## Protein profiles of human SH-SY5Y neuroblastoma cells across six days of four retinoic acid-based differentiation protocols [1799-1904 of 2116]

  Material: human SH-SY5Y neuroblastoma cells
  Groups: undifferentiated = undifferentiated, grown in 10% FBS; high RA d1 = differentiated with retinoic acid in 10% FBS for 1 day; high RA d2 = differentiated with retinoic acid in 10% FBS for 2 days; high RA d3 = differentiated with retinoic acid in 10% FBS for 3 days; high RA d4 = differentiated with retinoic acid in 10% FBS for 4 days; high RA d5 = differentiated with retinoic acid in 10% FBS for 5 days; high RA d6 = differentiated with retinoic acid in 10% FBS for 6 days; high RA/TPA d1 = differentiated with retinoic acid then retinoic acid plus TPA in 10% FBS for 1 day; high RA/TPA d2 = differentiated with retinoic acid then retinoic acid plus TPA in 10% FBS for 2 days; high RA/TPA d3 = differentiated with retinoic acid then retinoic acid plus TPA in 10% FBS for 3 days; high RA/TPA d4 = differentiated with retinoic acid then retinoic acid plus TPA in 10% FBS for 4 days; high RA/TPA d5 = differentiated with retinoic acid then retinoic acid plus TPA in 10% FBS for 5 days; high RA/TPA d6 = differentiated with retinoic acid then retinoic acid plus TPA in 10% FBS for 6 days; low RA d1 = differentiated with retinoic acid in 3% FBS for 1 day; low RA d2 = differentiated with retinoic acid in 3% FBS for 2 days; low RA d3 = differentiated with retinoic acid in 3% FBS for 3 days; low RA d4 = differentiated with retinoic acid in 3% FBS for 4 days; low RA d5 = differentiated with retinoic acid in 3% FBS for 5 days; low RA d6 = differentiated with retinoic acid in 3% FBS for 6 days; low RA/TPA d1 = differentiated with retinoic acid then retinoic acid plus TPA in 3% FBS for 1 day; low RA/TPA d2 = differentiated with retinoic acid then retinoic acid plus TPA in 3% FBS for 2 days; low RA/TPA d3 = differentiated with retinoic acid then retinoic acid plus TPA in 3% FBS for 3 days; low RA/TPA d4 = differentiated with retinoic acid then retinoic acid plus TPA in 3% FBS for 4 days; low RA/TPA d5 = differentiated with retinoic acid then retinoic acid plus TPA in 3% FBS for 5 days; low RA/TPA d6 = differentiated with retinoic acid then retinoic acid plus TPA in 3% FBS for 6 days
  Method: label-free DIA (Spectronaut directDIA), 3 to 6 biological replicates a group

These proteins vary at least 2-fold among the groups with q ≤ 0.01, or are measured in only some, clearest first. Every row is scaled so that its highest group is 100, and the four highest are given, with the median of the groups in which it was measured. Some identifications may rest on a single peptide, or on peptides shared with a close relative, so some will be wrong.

  ILF3: high RA/TPA d6 (100), high RA d5 (89), high RA d6 (84), high RA/TPA d5 (80), median of 25 (65)
  MMUT: low RA d3 (100), low RA/TPA d3 (90), high RA d4 (90), high RA/TPA d2 (88), median of 25 (78)
  POLDIP2: low RA/TPA d1 (100), high RA d4 (97), low RA d1 (92), high RA/TPA d1 (89), median of 25 (70)
  IMMT: high RA d6 (100), low RA d6 (88), low RA d5 (86), low RA d2 (86), median of 25 (75)
  SHMT2: low RA/TPA d1 (100), high RA d3 (97), low RA d2 (88), high RA/TPA d2 (88), median of 25 (72)
  ALDH4A1: high RA d6 (100), high RA d4 (98), low RA d3 (90), high RA d3 (90), median of 25 (80)
  ANO6: high RA d6 (100), high RA d3 (94), low RA d6 (77), high RA/TPA d6 (74), median of 25 (57)
  MARVELD1: high RA d6 (100), low RA d5 (82), high RA d5 (80), high RA d1 (76), median of 25 (58)
  MED6: high RA d5 (100), high RA d1 (97), high RA/TPA d5 (86), high RA/TPA d4 (85), median of 25 (65)
  MGME1: high RA d6 (100), low RA d3 (88), high RA d4 (88), high RA d3 (85), median of 25 (70)
  USP39: high RA/TPA d6 (100), high RA d3 (93), low RA d6 (87), high RA d6 (84), median of 25 (70)
  SLC30A7: high RA d6 (100), high RA d5 (87), high RA/TPA d4 (83), high RA/TPA d5 (80), median of 25 (64)
  PLEKHA1: low RA/TPA d4 (100), low RA d2 (85), low RA/TPA d6 (85), low RA/TPA d5 (85), median of 25 (60)
  KIF21A: high RA/TPA d6 (100), high RA d3 (91), high RA/TPA d5 (80), high RA d5 (67), median of 25 (60)
  MYO18A: high RA/TPA d6 (100), low RA d6 (87), high RA/TPA d5 (79), high RA d6 (77), median of 25 (66)
  SMNDC1: high RA d3 (100), high RA/TPA d6 (78), high RA d5 (74), undifferentiated (72), median of 25 (63)
  ARFGEF2: high RA/TPA d5 (100), high RA/TPA d4 (93), low RA/TPA d4 (92), low RA/TPA d2 (91), median of 25 (75)
  SP1: high RA d3 (100), high RA d1 (86), high RA/TPA d6 (76), low RA d1 (75), median of 25 (60)
  USP27X/USP22: low RA d6 (100), high RA/TPA d5 (90), undifferentiated (84), low RA/TPA d4 (75), median of 25 (61)
  LRRC8A: high RA d6 (100), high RA/TPA d6 (93), high RA d3 (84), high RA d5 (78), median of 25 (53)
  MED29: undifferentiated (100), low RA/TPA d1 (96), low RA/TPA d5 (95), high RA d1 (94), median of 25 (79)
  TUBB3: low RA d5 (100), low RA d4 (83), low RA/TPA d6 (81), low RA/TPA d2 (81), median of 25 (56)
  VPS13A: high RA d6 (100), high RA/TPA d6 (94), high RA d3 (91), low RA d6 (87), median of 25 (58)
  MTPAP: high RA d6 (100), low RA d6 (90), high RA/TPA d6 (88), high RA d3 (87), median of 25 (67)
  TRIO: high RA d5 (100), high RA/TPA d4 (91), low RA d5 (90), high RA d4 (78), median of 25 (63)
  SCO2: high RA/TPA d2 (100), high RA d4 (98), low RA/TPA d1 (97), high RA d6 (96), median of 25 (69)
  COX7A2: high RA d6 (100), high RA d4 (92), low RA d2 (91), low RA/TPA d5 (85), median of 25 (74)
  POLR3K: undifferentiated (100), high RA d1 (80), low RA/TPA d1 (75), low RA d2 (66), median of 25 (57)
  PAPOLA: high RA d2 (100), high RA d1 (95), low RA/TPA d2 (93), undifferentiated (89), median of 25 (74)
  SURF6: high RA d1 (100), low RA d1 (97), undifferentiated (94), high RA d5 (79), median of 25 (67)
  SUGP2: low RA d6 (100), high RA/TPA d6 (99), high RA d5 (91), high RA d6 (88), median of 25 (66)
  NOC3L: high RA d5 (100), high RA d3 (97), high RA/TPA d1 (97), undifferentiated (92), median of 25 (69)
  RNGTT: undifferentiated (100), high RA/TPA d4 (94), high RA d2 (84), low RA/TPA d2 (83), median of 25 (74)
  REPIN1: high RA d1 (100), low RA/TPA d1 (91), high RA/TPA d1 (84), low RA d1 (84), median of 25 (59)
  OCIAD1: low RA/TPA d1 (100), high RA d4 (93), high RA/TPA d1 (92), low RA d1 (91), median of 25 (73)
  RAB23: high RA/TPA d3 (100), high RA d6 (89), low RA d2 (85), low RA d3 (85), median of 25 (75)
  MRM3: high RA d6 (100), high RA/TPA d6 (80), high RA d1 (79), high RA d2 (74), median of 25 (61)
  NUCB1: high RA d6 (100), high RA d4 (90), high RA d5 (90), low RA/TPA d5 (71), median of 25 (59)
  SAMM50: high RA d3 (100), low RA d1 (75), high RA d6 (71), high RA/TPA d2 (70), median of 25 (43)
  DDI2: high RA/TPA d1 (100), low RA/TPA d1 (92), undifferentiated (91), low RA d5 (89), median of 25 (74)
  RRP12: high RA d6 (100), high RA d5 (99), high RA/TPA d6 (95), high RA d3 (87), median of 25 (65)
  PNO1: high RA d1 (100), high RA/TPA d4 (87), low RA d1 (84), high RA d2 (79), median of 25 (68)
  HADH: low RA/TPA d1 (100), high RA d4 (99), low RA d2 (94), low RA d1 (93), median of 25 (75)
  GCDH: high RA/TPA d1 (100), low RA/TPA d1 (93), high RA/TPA d2 (84), low RA d3 (81), median of 25 (68)
  NDUFA8: high RA d6 (100), high RA d4 (84), low RA d5 (84), low RA d2 (82), median of 25 (73)
  ARF5: low RA d6 (100), high RA d3 (98), low RA d5 (83), low RA d2 (81), median of 25 (61)
  GBA2: high RA d6 (100), high RA/TPA d6 (100), low RA/TPA d6 (94), low RA d2 (91), median of 25 (69)
  ZBTB33: high RA d1 (100), high RA/TPA d4 (76), high RA/TPA d5 (69), undifferentiated (67), median of 25 (53)
  ATP6V1G2: high RA d6 (100), high RA d5 (98), low RA d5 (90), low RA d3 (88), median of 25 (67)
  MAN2B2: low RA/TPA d6 (100), high RA d4 (99), high RA d6 (98), low RA d4 (94), median of 25 (75)
  CCDC92: low RA/TPA d3 (100), low RA/TPA d6 (97), low RA/TPA d5 (95), low RA d6 (83), median of 25 (71)
  SPRYD7: high RA/TPA d5 (100), high RA/TPA d6 (98), high RA d5 (92), high RA d6 (86), median of 25 (70)
  SRSF2: high RA/TPA d1 (100), high RA d1 (91), low RA/TPA d1 (91), undifferentiated (90), median of 25 (74)
  GNB1L: low RA/TPA d1 (100), undifferentiated (86), low RA d1 (81), low RA d2 (81), median of 25 (64)
  METTL26: low RA/TPA d6 (100), high RA/TPA d5 (88), low RA/TPA d3 (87), low RA d4 (78), median of 25 (62)
  HECTD4: low RA d6 (100), high RA d6 (92), low RA/TPA d3 (89), low RA d5 (89), median of 25 (72)
  MSL1: high RA d3 (100), high RA d1 (87), high RA d5 (72), high RA/TPA d2 (72), median of 25 (55)
  ACSF3: low RA d3 (100), high RA d6 (99), low RA d2 (96), high RA d4 (93), median of 25 (76)
  NR2F6: high RA d6 (100), high RA/TPA d6 (96), high RA d5 (94), high RA d1 (93), median of 25 (65)
  ACAD8: low RA d6 (100), high RA d6 (91), low RA d4 (88), high RA d4 (82), median of 25 (71)
  NAP1L1: low RA/TPA d1 (100), high RA/TPA d1 (97), undifferentiated (94), low RA/TPA d2 (83), median of 25 (65)
  EIF1: high RA/TPA d4 (100), low RA d4 (75), high RA d4 (74), high RA d1 (73), median of 25 (55)
  NIFK: undifferentiated (100), high RA d1 (92), high RA d4 (83), low RA d1 (82), median of 25 (61)
  UBE2J2: high RA d1 (100), low RA/TPA d4 (96), high RA d5 (94), high RA d4 (93), median of 25 (86)
  OXA1L: low RA d1 (100), low RA/TPA d1 (92), high RA/TPA d1 (91), high RA d3 (84), median of 25 (51)
  LMAN2: high RA d3 (100), high RA d6 (97), low RA d6 (75), high RA/TPA d6 (72), median of 25 (54)
  MPI: high RA/TPA d3 (100), high RA/TPA d6 (92), low RA/TPA d3 (90), low RA/TPA d2 (86), median of 25 (73)
  ACAA2: high RA d4 (100), high RA d6 (99), low RA/TPA d1 (94), low RA d3 (93), median of 25 (79)
  ECI2: high RA/TPA d2 (100), high RA/TPA d3 (99), high RA d6 (95), high RA d2 (94), median of 25 (68)
  NFIC: high RA d2 (100), high RA d3 (92), high RA d1 (89), high RA/TPA d6 (82), median of 25 (69)
  DARS2: high RA d6 (100), low RA d3 (91), high RA d3 (89), high RA d4 (89), median of 25 (78)
  FNBP1: low RA/TPA d5 (100), low RA/TPA d4 (87), high RA/TPA d4 (85), high RA/TPA d5 (84), median of 25 (68)
  NT5E: high RA/TPA d6 (100), high RA d6 (91), high RA d5 (82), high RA/TPA d1 (67), median of 25 (52)
  ARID4B: high RA d1 (100), high RA/TPA d4 (99), high RA d5 (96), high RA/TPA d5 (96), median of 25 (76)
  RPL36AL: undifferentiated (100), low RA/TPA d2 (82), low RA/TPA d1 (74), high RA/TPA d1 (70), median of 25 (50)
  HINT2: high RA d6 (100), high RA d4 (100), low RA d4 (93), low RA/TPA d5 (92), median of 25 (76)
  LONP1: high RA d3 (100), high RA d6 (100), high RA d4 (91), low RA d3 (89), median of 25 (74)
  UBR2: low RA/TPA d2 (100), undifferentiated (81), high RA d1 (81), low RA d4 (74), median of 25 (63)
  FLII: high RA/TPA d6 (100), high RA/TPA d5 (90), low RA d6 (88), high RA d3 (81), median of 25 (60)
  SYNJ1: low RA/TPA d1 (100), high RA/TPA d1 (97), high RA/TPA d4 (95), high RA d1 (86), median of 25 (66)
  PTRH2: high RA/TPA d1 (100), low RA d1 (95), low RA/TPA d1 (94), high RA/TPA d2 (94), median of 25 (76)
  ZNF830: high RA d1 (100), low RA d1 (95), undifferentiated (88), high RA d2 (85), median of 25 (66)
  IREB2: low RA/TPA d4 (100), low RA d6 (95), high RA/TPA d4 (81), low RA/TPA d3 (75), median of 25 (56)
  UFM1: high RA/TPA d4 (100), low RA/TPA d6 (90), low RA/TPA d4 (86), low RA/TPA d5 (75), median of 25 (62)
  SCRN3: low RA/TPA d2 (100), low RA/TPA d4 (84), high RA/TPA d3 (84), low RA/TPA d3 (82), median of 25 (73)
  EHD3: low RA/TPA d5 (100), low RA/TPA d6 (96), low RA d3 (87), high RA/TPA d1 (86), median of 25 (77)
  TFCP2: low RA/TPA d1 (100), high RA/TPA d1 (87), low RA d4 (84), low RA/TPA d2 (82), median of 25 (57)
  ERCC3: high RA d6 (100), high RA/TPA d6 (96), high RA d5 (94), low RA d6 (80), median of 25 (59)
  STARD3NL: high RA d6 (100), high RA d2 (85), high RA d1 (83), high RA d4 (81), median of 25 (60)
  IFT74: low RA/TPA d6 (100), high RA/TPA d6 (95), high RA/TPA d5 (89), low RA/TPA d3 (85), median of 25 (70)
  SIRT1: low RA d1 (100), high RA d1 (100), high RA/TPA d1 (95), undifferentiated (92), median of 25 (73)
  PTGES2: high RA d6 (100), high RA d4 (92), high RA d3 (86), high RA/TPA d2 (84), median of 25 (73)
  ZNF512: low RA d6 (100), high RA d5 (95), low RA/TPA d5 (91), low RA/TPA d6 (90), median of 25 (70)
  PTMS: low RA d4 (100), high RA/TPA d4 (90), low RA/TPA d3 (90), high RA/TPA d1 (89), median of 25 (82)
  MMAB: low RA d2 (100), low RA d1 (94), low RA/TPA d1 (94), high RA d6 (92), median of 25 (84)
  MIER1: undifferentiated (100), high RA d6 (99), high RA/TPA d5 (95), high RA/TPA d4 (93), median of 25 (73)
  UQCRB: low RA/TPA d5 (100), low RA d4 (93), low RA/TPA d1 (89), high RA d4 (87), median of 25 (75)
  GINS4: high RA d1 (100), undifferentiated (99), low RA/TPA d4 (97), low RA/TPA d3 (97), median of 25 (80)
  STMN3: low RA d5 (100), low RA/TPA d4 (95), low RA/TPA d5 (92), high RA/TPA d6 (91), median of 25 (69)
  AZI2: high RA/TPA d4 (100), low RA/TPA d4 (94), low RA d6 (86), high RA d5 (86), median of 25 (73)
  POGZ: low RA d6 (100), high RA/TPA d6 (98), high RA d6 (90), high RA d5 (84), median of 25 (57)
  CSNK1D: high RA d6 (100), high RA d5 (98), low RA d6 (91), high RA d1 (85), median of 25 (70)
  SCAF1: high RA/TPA d6 (100), high RA d5 (82), high RA d3 (79), low RA d6 (78), median of 25 (61)
  IDH3A: high RA d4 (100), high RA/TPA d6 (82), high RA d6 (82), low RA/TPA d1 (79), median of 25 (67)
  ZC3H11A: low RA d1 (100), high RA/TPA d6 (91), high RA d6 (89), high RA d5 (88), median of 25 (66)
  RBM28: undifferentiated (100), high RA d5 (77), low RA/TPA d2 (68), low RA/TPA d5 (67), median of 25 (58)